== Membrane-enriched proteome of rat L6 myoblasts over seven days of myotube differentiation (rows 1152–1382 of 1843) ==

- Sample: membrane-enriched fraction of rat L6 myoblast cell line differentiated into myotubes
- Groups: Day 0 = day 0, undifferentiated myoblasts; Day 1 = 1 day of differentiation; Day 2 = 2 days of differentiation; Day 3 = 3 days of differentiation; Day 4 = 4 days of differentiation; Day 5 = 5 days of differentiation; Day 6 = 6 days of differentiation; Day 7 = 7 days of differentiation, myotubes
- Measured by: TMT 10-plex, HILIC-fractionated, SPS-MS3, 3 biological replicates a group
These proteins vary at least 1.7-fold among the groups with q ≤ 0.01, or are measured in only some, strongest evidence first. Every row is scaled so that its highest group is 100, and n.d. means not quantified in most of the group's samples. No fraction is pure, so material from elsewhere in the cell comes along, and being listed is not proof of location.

symbol	protein id	name	Day 0	Day 1	Day 2	Day 3	Day 4	Day 5	Day 6	Day 7
Echdc1	Q6AYG5	Ethylmalonyl-CoA decarboxylase	45	55	100	66	79	78	87	82
Rabep2	Q5EBC7	Isoform of Q62835, Rab GTPase-binding effector protein 2	53	76	100	92	96	87	89	73
Usp33	F1LPJ7	Protein Usp33	100	78	56	65	54	55	47	49
Apeh	G3V9E4	Isoform of P13676, Acylamino-acid-releasing enzyme	55	59	61	69	75	84	94	100
Trim25	D4A9N5	Protein Trim25	55	63	90	84	88	87	97	100
Prkdc	D3ZTN0	Protein Prkdc	100	71	61	61	56	54	56	54
Cant1	Q8K4Y7	Soluble calcium-activated nucleotidase 1	100	94	76	73	64	69	58	56
Retreg1	Q5FVM3	Reticulophagy regulator 1	100	88	62	52	46	43	47	41
Phactr4	M0R7T1	Phosphatase and actin regulator	100	72	46	50	46	47	44	41
Txndc11	B2RYB1	Protein Txndc11	100	89	56	54	42	41	34	34
Prkacb	P68182	cAMP-dependent protein kinase catalytic subunit beta	54	67	100	71	79	74	76	78
Pfn1	P62963	Profilin-1	53	54	80	62	79	87	100	88
Cpt1c	F1LN46	Palmitoyl thioesterase CPT1C	100	92	76	70	64	67	59	55
Hsph1	Q66HA8	Heat shock protein 105 kDa	53	74	100	76	79	75	83	79
Ykt6	Q5EGY4	Synaptobrevin homolog YKT6	100	95	86	68	61	64	56	55
Trak1	D4ACC5	Protein Trak1	50	75	70	100	85	81	85	95
Gtf2b	P62916	Transcription initiation factor IIB	100	77	70	73	53	57	46	53
Rab18	Q5EB77	Ras-related protein Rab-18	100	84	63	70	60	60	56	58
Ube2d3	F1LYM2	Isoform of P61078, Ubiquitin-conjugating enzyme E2 D3	33	51	100	54	65	73	71	67
Aebp1	A2RUV9	Adipocyte enhancer-binding protein 1	100	88	69	59	56	50	46	42
Psmd6	Q6PCT9	Proteasome (Prosome, macropain) 26S subunit, non-ATPase, 6	57	69	95	86	92	85	100	88
Mtss1l	D4A3S6	Protein Mtss1l	57	63	70	80	94	96	100	96
Prdx3	G3V7I0	Isoform of Q9Z0V6, Peroxiredoxin 3	52	48	49	62	73	82	100	99
Carhsp1	Q9WU49	Calcium-regulated heat stable protein 1	46	57	89	76	89	91	99	100
Ugdh	G3V6C4	Isoform of O70199, UDP-glucose 6-dehydrogenase	100	70	79	63	65	57	54	54
Fcgrt	P13599	IgG receptor FcRn large subunit p51	100	94	65	70	62	71	60	55
Aptx	Q8K4H4	Aprataxin	44	62	93	89	90	84	100	90
Eef2k	P70531	Eukaryotic elongation factor 2 kinase	51	56	65	65	81	77	89	100
LOC103689982	G3V7N6	Protein LOC103689982	100	97	63	63	60	59	55	50
Tmco3	D4A3Z8	Protein Tmco3	90	100	79	82	71	64	57	51
Sntb1	D3ZWC6	Protein Sntb1	55	73	89	100	99	88	86	96
Mboat2	Q3T1J2	Membrane-bound glycerophospholipid O-acyltransferase 2	50	83	80	100	98	95	92	86
Sync	D3ZM91	Protein Sync	53	79	86	82	100	86	96	83
Mrps36	M0R776	Isoform of A0A0G2JZC3, Protein Mrps36	61	50	59	70	89	91	97	100
Oma1	D3ZS74	Metalloendopeptidase OMA1, mitochondrial	56	66	63	86	87	94	99	100
Ndufv2	P19234	NADH dehydrogenase [ubiquinone] flavoprotein 2, mitochondrial	94	100	60	97	62	53	47	66
Rasa1	P50904	Ras GTPase-activating protein 1	53	65	100	72	80	78	84	84
Atp13a1	G3V7I3	Cation-transporting ATPase	93	100	74	78	65	66	59	57
Uckl1	D3ZYQ8	Uridine kinase	56	70	100	83	89	87	97	100
Ppp2r2a	P36876	Serine/threonine-protein phosphatase 2A 55 kDa regulatory subunit B alpha isoform	56	59	81	76	86	88	100	99
Prdx6	O35244	Peroxiredoxin-6	53	53	57	63	76	82	94	100
Got2	P00507	Aspartate aminotransferase, mitochondrial	47	44	53	63	78	90	100	97
Col6a1	D3ZUL3	Protein Col6a1	100	83	74	81	58	69	57	62
Hpcal1	P62749	Hippocalcin-like protein 1	100	80	72	72	62	62	52	55
Ermp1	F1M6W2	Isoform of Q6UPR8, Endoplasmic reticulum metallopeptidase 1	100	93	74	69	60	59	54	53
Cryz	Q6AYT0	Quinone oxidoreductase	43	42	59	66	76	78	91	100
Mmp11	Q499S5	Stromelysin-3	45	56	90	79	95	95	95	100
Actc1	P68035	Actin, alpha cardiac muscle 1	40	78	90	84	100	75	78	71
Slit2	F1MA79	Isoform of Q9WVC1, Slit homolog 2 protein	100	71	52	64	58	66	58	60
Pfn2	D3ZDU5	Isoform of Q9EPC6, Profilin	49	54	60	75	88	89	99	100
Tap2	P36372	Antigen peptide transporter 2	100	85	62	65	59	64	56	57
Gfm1	Q07803	Elongation factor G, mitochondrial	56	63	90	70	85	86	100	96
Slc39a10	D4A517	Protein Slc39a10	100	74	54	52	45	49	42	40
Emp3	Q9QYW5	Epithelial membrane protein 3	100	87	68	69	62	65	59	52
Tcirg1	G3V887	V-type proton ATPase subunit a	100	97	76	76	67	66	58	55
Echs1	P14604	Enoyl-CoA hydratase, mitochondrial	51	50	44	72	77	82	100	94
Grtp1	Q6TXE7	Isoform of Q5XIB3, LRRGT00052	31	51	66	78	82	89	94	100
Erbb3	G3V6N1	Isoform of Q62799, Receptor protein-tyrosine kinase	57	100	77	90	71	76	69	73
Tmem237	A0A0G2K7G5	Protein Tmem237	100	74	48	46	45	51	47	44
Bbc3	Q80ZG6	Bcl-2-binding component 3	100	79	58	52	50	51	54	56
Dctn4	Q9QUR2	Dynactin subunit 4	52	50	75	73	87	90	97	100
Pdp1	A0A0G2QC17	Isoform of O88483, Protein phosphatase 2C, magnesium dependent, catalytic subunit, isoform CRA_a	54	50	59	72	85	85	97	100
Prrc2a	Q6MG48	Protein PRRC2A	100	84	59	68	62	60	53	56
Tmem17	Q5HZE5	Transmembrane protein 17	100	63	49	52	47	50	48	47
Nmral1	D3ZDB9	Isoform of P86172, NmrA-like family domain-containing protein 1	53	66	100	79	85	80	88	93
Tctn2	Q3B7D3	Tectonic-2	100	82	57	65	59	58	55	52
Sema4b	F1LSV0	Protein Sema4b	100	32	25	26	24	24	23	25
Abhd12	Q6AYT7	Lysophosphatidylserine lipase ABHD12	100	96	78	69	62	62	54	54
Nars2	A0A0G2K7D7	Protein Nars2	55	67	85	82	90	91	100	100
Pdia4	G3V6T7	Isoform of P38659, Protein disulfide-isomerase A4	90	100	67	60	58	58	53	51
Nfic	O70188	Nuclear factor 1	52	69	100	90	95	89	93	93
Mdh2	P04636	Malate dehydrogenase, mitochondrial	56	50	45	63	78	94	100	95
Ndufv3	G3V644	Isoform of Q6PCU8, NADH dehydrogenase (Ubiquinone) flavoprotein 3-like, isoform CRA_a	100	75	56	51	52	51	41	47
Usp36	D3ZNQ4	Protein Usp36	100	95	51	73	62	66	61	61
Gtpbp4	M0R623	Isoform of Q99P77, Nucleolar GTP-binding protein 1	100	97	65	68	57	64	58	58
Gabpa	D4ACQ9	GA repeat binding protein, alpha (Predicted)	51	62	100	79	88	76	82	82
Wipi1	B2RYM2	Protein Wipi1	52	61	100	70	80	75	79	87
Scn5a	A0A0G2JWG8	Isoform of P15389, Sodium channel protein type 5 subunit alpha	63	76	56	62	66	74	89	100
Tfam	Q91ZW1	Transcription factor A, mitochondrial	57	48	47	62	78	96	100	98
Rapsn	A0A0G2K9X2	Protein Rapsn	54	73	98	95	95	84	94	100
Selt	A0A0G2K3B2	Isoform of Q1H5H1, Selenoprotein T	100	84	91	67	64	68	58	55
Tmcc2	D3ZE26	Protein Tmcc2	32	38	27	49	59	67	72	100
Dhcr7	Q9Z2Z8	7-dehydrocholesterol reductase	100	99	85	98	78	75	64	56
Ubiad1	D3ZG27	UbiA prenyltransferase domain-containing protein 1	100	89	60	64	59	57	54	51
Hip1r	F1LML7	Protein Hip1r	57	58	67	76	81	77	91	100
Mdh1	O88989	Malate dehydrogenase, cytoplasmic	50	50	60	64	74	85	93	100
Abcf1	Q6MG08	ATP-binding cassette sub-family F member 1	58	70	100	80	90	86	96	98
Asph	A0A0G2K2B5	Protein Asph	100	86	73	66	60	67	56	59
Zfpl1	M0RCA3	Protein Zfpl1	100	100	67	73	61	66	58	54
Abcd4	D4A576	Protein Abcd4	86	100	80	72	66	60	56	48
Igsf3	A0A0G2K7L2	Protein Igsf3	100	71	54	52	54	56	58	59
Ewsr1	A0A0G2JWK8	Protein Ewsr1	100	73	69	63	57	58	49	54
Skp1	A0A0G2K4X8	Isoform of Q6PEC4, S-phase kinase-associated protein 1	100	86	68	83	78	74	66	47
Sec11a	P42667	Signal peptidase complex catalytic subunit SEC11A	100	84	71	66	60	59	51	51
Postn	D3ZAF5	Periostin, osteoblast specific factor (Predicted), isoform CRA_a	100	78	71	58	54	49	48	46
Bok	Q792S6	Bcl-2-related ovarian killer protein	100	97	74	80	68	67	56	54
Dscr3	E9PU42	Down syndrome critical region gene 3 (Predicted), isoform CRA_c	54	67	100	81	90	82	93	94
Ppil4	D4AEG3	Protein Ppil4	51	59	73	76	91	89	100	100
Eif5a	Q3T1J1	Eukaryotic translation initiation factor 5A-1	53	62	100	75	89	86	93	88
Ubxn1	Q499N6	UBX domain-containing protein 1	51	67	100	85	93	87	100	100
Psmd13	B0BN93	26S proteasome non-ATPase regulatory subunit 13	55	68	95	87	93	86	100	91
Asrgl1	Q8VI04	Isoaspartyl peptidase/L-asparaginase	38	53	63	72	85	87	100	98
Pdlim4	M0R4H5	Isoform of P36202, PDZ and LIM domain protein 4	51	74	98	92	100	83	92	86
Dlgap5	B1WC75	Dlgap5 protein	100	75	44	49	43	56	41	40
Rpl19	P84100	Large ribosomal subunit protein eL19	100	82	60	60	58	57	54	57
Akr1a1	P51635	Aldo-keto reductase family 1 member A1	49	62	96	79	86	92	100	99
Srrt	M0R7E6	Protein Srrt	56	69	100	94	93	95	95	92
Pmpcb	Q03346	Mitochondrial-processing peptidase subunit beta	57	59	93	74	95	96	100	96
Dynll2	Q78P75	Dynein light chain 2, cytoplasmic	50	54	52	65	73	79	83	100
Hdgfl3	Q923W4	Hepatoma-derived growth factor-related protein 3	51	52	43	68	77	87	91	100
Naga	Q66H12	Alpha-N-acetylgalactosaminidase	56	69	86	98	98	100	96	93
Q5BK39	Q5BK39	Transmembrane protein C16orf54 homolog	68	59	52	51	57	66	82	100
Thoc1	Q6TUH4	Isoform of P59924, LRRGT00070	100	82	72	71	64	61	56	60
Tmem143	D3ZSD8	Protein Tmem143	54	59	69	91	94	100	99	100
Phpt1	D3ZP47	Phosphohistidine phosphatase 1 (Predicted), isoform CRA_a	51	56	59	66	80	83	98	100
Vps25	P0C0A1	Vacuolar protein-sorting-associated protein 25	54	63	89	76	80	81	100	95
Uvrag	D3ZKE1	Protein Uvrag	55	59	81	82	90	86	98	100
Lsm14a	B2GV58	Lsm14a protein	100	94	64	66	60	57	53	56
Spcs3	D3ZF12	Isoform of Q568Z4, Signal peptidase complex subunit 3	100	93	72	69	59	56	54	49
LOC685619	D3ZL21	Protein LOC685619	42	45	64	62	80	80	100	97
Fkbp2	D3ZZR9	Peptidyl-prolyl cis-trans isomerase	62	70	100	57	70	69	68	70
Nadk2	A0A096MKG5	Isoform of Q1HCL7, NAD kinase 2, mitochondrial	47	48	71	64	86	92	97	100
Ebna1bp2	Q5M920	EBNA1 binding protein 2	100	68	46	52	51	53	47	49
Cilp	D3ZGB8	Protein Cilp	50	43	47	63	83	95	93	100
Ywhab	P35213	14-3-3 protein beta/alpha	49	60	100	77	86	78	91	84
Akap6	G3V6M0	Isoform of Q9WVC7, A kinase (PRKA) anchor protein 6	41	75	55	91	92	88	100	78
Mpst	P97532	3-mercaptopyruvate sulfurtransferase	53	55	78	80	87	84	100	99
Neu1	Q6MG70	Isoform of Q99PW3, Neuraminidase 1	52	70	82	89	100	94	90	88
Smim14	Q498C7	Small integral membrane protein 14	93	72	100	64	57	65	51	50
Kif1bp	G3V614	Isoform of Q4G074, RCG21965, isoform CRA_c	56	72	100	77	88	88	95	92
Yipf2	Q5XIT3	Protein YIPF2	50	54	100	64	72	77	79	73
Atp5d	G3V7Y3	Isoform of P35434, ATP synthase subunit delta, mitochondrial	49	46	49	75	91	95	90	100
Csk	P32577	Tyrosine-protein kinase CSK	49	67	100	84	86	83	97	95
Col4a2	F1M6Q3	Protein Col4a2	100	90	62	74	62	65	58	55
Anxa4	Q5U362	Isoform of P55260, Annexin	56	54	78	72	79	89	100	99
Kremen1	Q924S4	Kremen protein 1	57	99	62	88	82	100	100	87
Ssbp1	P28042	Single-stranded DNA-binding protein, mitochondrial	58	50	57	64	82	81	100	97
Pnkp	A0A0G2JUH4	Protein Pnkp	53	60	95	83	93	92	100	96
LOC100909752	A0A0G2JV12	Procollagen, type XV, isoform CRA_a	100	76	62	68	58	59	57	63
Csnk2a1	P19139	Casein kinase II subunit alpha	57	59	73	69	90	90	100	95
Ncbp2	B1WC40	Nuclear cap-binding protein subunit 2	51	57	94	85	97	91	100	88
Ptdss1	A0A0G2K2U0	Isoform of Q5PQL5, Phosphatidylserine synthase 1	100	86	79	67	64	63	56	52
Dab2ip	A0A0G2JTF2	Isoform of Q6P730, Disabled homolog 2-interacting protein	51	54	61	86	90	90	89	100
Rpl7	B0K031	Isoform of P05426, 60S ribosomal protein L7	100	76	54	58	50	56	49	56
Rai1	A0A0G2K4G0	Protein Rai1	100	99	52	78	66	62	62	60
Sppl3	D3ZY49	Protein Sppl3	100	97	63	71	63	63	60	52
Dnajc28	Q6AYG2	DnaJ (Hsp40) homolog, subfamily C, member 28	53	60	61	91	96	100	83	92
Ormdl2	D4A2I4	ORM1-like 2 (S. cerevisiae) (Predicted), isoform CRA_a	100	72	63	60	53	63	52	51
Lzts2	F7FLS6	Isoform of Q3LUD4, Leucine zipper putative tumor suppressor 2	100	82	59	62	54	59	54	51
Rmdn1	A0A0G2K167	Isoform of Q4G069, Regulator of microtubule dynamics protein 1	55	61	75	82	95	89	98	100
Rps6kb1	P67999	Ribosomal protein S6 kinase beta-1	55	72	86	87	93	89	95	100
Ppp1r7	Q5HZV9	Protein phosphatase 1 regulatory subunit 7	50	56	75	68	81	87	100	87
Abca3	A0A0G2K1Q8	Phospholipid-transporting ATPase ABCA3	99	100	76	77	68	68	58	54
Hspb1	G3V913	Isoform of P42930, Heat shock 27kDa protein 1	56	79	100	94	97	89	100	97
Pggt1b	P53610	Geranylgeranyl transferase type-1 subunit beta	52	61	95	79	83	82	91	100
Lpcat1	Q1HAQ0	Lysophosphatidylcholine acyltransferase 1	98	100	72	68	61	61	56	52
Adcy2	P26769	Adenylate cyclase type 2	57	64	66	81	86	100	94	92
LOC100912618	D3ZFY8	Protein LOC100362142	52	58	82	66	82	87	100	87
Manea	Q5GF25	Glycoprotein endo-alpha-1,2-mannosidase	100	81	56	48	45	47	43	41
Pecr	A0A0G2JVG4	Isoform of Q9WVK3, Peroxisomal trans-2-enoyl-CoA reductase	56	45	49	60	68	75	89	100
Idh3g	Q5XIJ3	Isoform of P41565, Isocitrate dehydrogenase	58	56	82	76	86	88	100	99
Psmd10	Q9Z2X3	26S proteasome non-ATPase regulatory subunit 10	50	62	90	89	100	93	93	92
Tmem70	D3Z946	Protein Tmem70	37	36	100	35	44	51	40	44
Lama2	F1M614	Protein Lama2	100	72	57	77	60	72	57	63
Rps9	P29314	Small ribosomal subunit protein uS4	100	82	60	59	54	53	48	53
Dhx32	D3ZGJ0	Protein Dhx32	54	73	88	87	85	89	97	100
Ldlrad3	F1LXB2	Protein Ldlrad3	90	100	67	77	59	65	60	54
St6galnac4	Q6ZXZ0	Alpha-2,6-sialyltransferase ST6GalNAc IV	91	100	67	67	56	61	57	47
Ahdc1	D4A5R3	Protein Ahdc1	90	100	65	69	53	67	55	53
Cds2	G3V8W2	Isoform of Q91XU8, Phosphatidate cytidylyltransferase	58	61	56	66	73	88	96	100
Kras	P08644	GTPase KRas	100	79	66	66	61	61	55	64
Abcc4	F1M3J4	ATP-binding cassette subfamily C member 4	100	85	56	65	56	61	57	57
Mospd3	Q4KLG1	Motile sperm domain containing 3	100	81	53	50	51	49	48	47
Pgap1	Q765A7	GPI inositol-deacylase	100	94	67	70	63	66	59	57
Utp3	Q6AXX4	Something about silencing protein 10	100	85	61	57	54	54	52	56
Actb	A0A0G2K3K2	Isoform of P60711, Actin, cytoplasmic 1	78	80	100	75	70	64	62	58
Dmpk	D3ZYV4	Protein Dmpk	52	78	84	100	96	90	93	94
Tmem9b	F1LQ83	Protein Tmem9b	93	100	97	89	86	77	64	58
Tmem5	F7EM09	Protein Tmem5	100	84	53	55	51	56	52	44
Tubb3	Q4QRB4	Tubulin beta-3 chain	66	66	100	65	66	62	59	54
Mtif3	B0BNE9	LOC684274 protein	47	52	77	67	77	79	100	92
Cpe	P15087	Carboxypeptidase E	57	71	66	87	93	100	100	91
Ppt2	O70489	Lysosomal thioesterase PPT2	36	54	60	79	100	98	96	95
Vps28	B5DEN9	Vacuolar protein sorting-associated protein 28 homolog	58	72	100	89	90	86	92	97
Fbxl4	B1WBR8	F-box and leucine-rich repeat protein 4 (Predicted), isoform CRA_c	55	67	71	88	93	98	97	100
Abcg3l1	Q4KM08	ATP-binding cassette, sub-family G (WHITE), member 3-like 1	100	93	53	64	55	54	43	41
Fosl2	P51145	Fos-related antigen 2	100	88	50	60	60	68	57	62
Llph	B0BN98	Protein Llph	100	71	53	53	53	59	47	55
Lmf1	D3ZF16	Lipase maturation factor	100	96	80	68	61	64	60	55
A0A0G2K7N7	A0A0G2K7N7	Uncharacterized protein	98	100	62	68	60	62	53	53
Pacsin2	Q9QY17	Protein kinase C and casein kinase substrate in neurons 2 protein	52	52	57	63	68	76	83	100
Pgls	G3V8D5	Isoform of P85971, 6-phosphogluconolactonase	54	69	89	80	82	86	100	97
LOC100359600	M0R7I0	Importin subunit alpha	100	81	61	55	58	61	60	58
Fkbp10	Q5U2V1	FK506 binding protein 10	85	100	72	71	65	60	56	54
Tp53bp1	F1M842	Protein Tp53bp1	49	67	100	78	91	91	84	87
F2r	P26824	Proteinase-activated receptor 1	100	68	92	59	49	63	48	50
Wipi2	Q6AY57	WD repeat domain phosphoinositide-interacting protein 2	56	71	100	78	93	87	98	99
Hadhb	Q60587	Trifunctional enzyme subunit beta, mitochondrial	57	55	81	71	88	91	100	100
Psmd8	F1LMQ3	Protein Psmd8	57	71	95	91	91	91	100	97
Zfp330	D3ZSN4	Protein Zfp330	47	67	100	83	81	81	79	75
Tmem39a	Q5U2V9	Transmembrane protein 39A	100	79	49	53	50	49	48	47
Lrrc16a	A0A0G2JXG7	Protein Lrrc16a	89	67	100	47	49	44	44	42
Dipk1b	Q5FVL3	Divergent protein kinase domain 1B	100	87	62	67	57	60	52	53
Nit1	Q7TQ94	Deaminated glutathione amidase	51	54	65	73	84	89	93	100
Lsm8	B2RZB6	LSM8 homolog, U6 small nuclear RNA associated (S. cerevisiae)	47	49	59	62	80	88	95	100
Hibch	Q5XIE6	3-hydroxyisobutyryl-CoA hydrolase, mitochondrial	57	56	57	67	79	87	100	98
Snx25	F1M998	Protein Snx25	100	100	46	75	56	58	47	53
Plbd2	Q4QQW8	Putative phospholipase B-like 2	56	64	92	97	100	88	89	88
Ror1	D3ZZ97	Tyrosine-protein kinase transmembrane receptor	100	81	50	52	45	50	43	46
Micos10	B2RYW8	MICOS complex subunit Mic10	51	64	100	68	88	99	91	94
Idh3B	Q68FX0	Isocitrate dehydrogenase [NAD] subunit beta, mitochondrial	57	57	97	81	96	89	95	100
Cul5	A0A0H2UHG3	Isoform of Q9JJ31, Cullin 5	56	59	65	79	82	84	92	100
Ltbp1	D3ZAA3	Isoform of Q00918, Latent transforming growth factor beta binding protein 1	51	73	92	84	87	100	88	88
H1fx	D3ZIX4	Protein H1fx	100	60	45	42	44	48	43	46
Arpc1b	O88656	Actin-related protein 2/3 complex subunit 1B	60	57	100	65	68	64	64	65
Mfn1	Q8R4Z9	Mitofusin-1	100	83	60	67	59	63	56	57
Hspa4l	B4F772	Isoform of P83581, Heat shock 70 kDa protein 4L	54	55	52	70	77	85	96	100
Manbal	Q5BJY8	Mannosidase, beta A, lysosomal-like	100	86	65	72	61	64	53	57
Ptrf	G3V8L9	Isoform of P85125, Polymerase I and transcript release factor	49	51	66	64	82	83	95	100
Stim1	A0A0G2K5C8	Isoform of P84903, Stromal interaction molecule 1	55	56	70	74	92	100	94	95
Acp1	Z4YNF4	Isoform of P41498, Low molecular weight phosphotyrosine protein phosphatase	45	52	66	70	85	96	100	98
Oxsm	G3V6R7	3-oxoacyl-[acyl-carrier-protein] synthase, mitochondrial	47	55	77	70	83	86	97	100
Morf4l2	Q6QI89	Mortality factor 4-like protein 2	100	86	56	57	51	67	55	49
Acad8	M0RDK9	Protein Acad8	49	54	59	68	77	85	98	100
Ssr4	Q07984	Translocon-associated protein subunit delta	97	95	100	75	59	59	50	50
Lamtor4	D4AD29	Protein Lamtor4	71	64	100	56	64	65	57	53
Cln6	D3ZZ46	Protein Cln6	100	86	60	63	62	63	59	56
Prpf38a	D3ZGL5	PRP38 pre-mRNA processing factor 38 (Yeast) domain containing A (Predicted), isoform CRA_b	35	36	100	41	45	46	46	49
Adsl	D3ZW08	Adenylosuccinate lyase	55	55	64	73	81	86	96	100
S1pr2	P47752	Sphingosine 1-phosphate receptor 2	100	87	63	63	57	62	55	56
Wdr82	M0R565	Protein Wdr82	57	69	100	80	87	87	94	92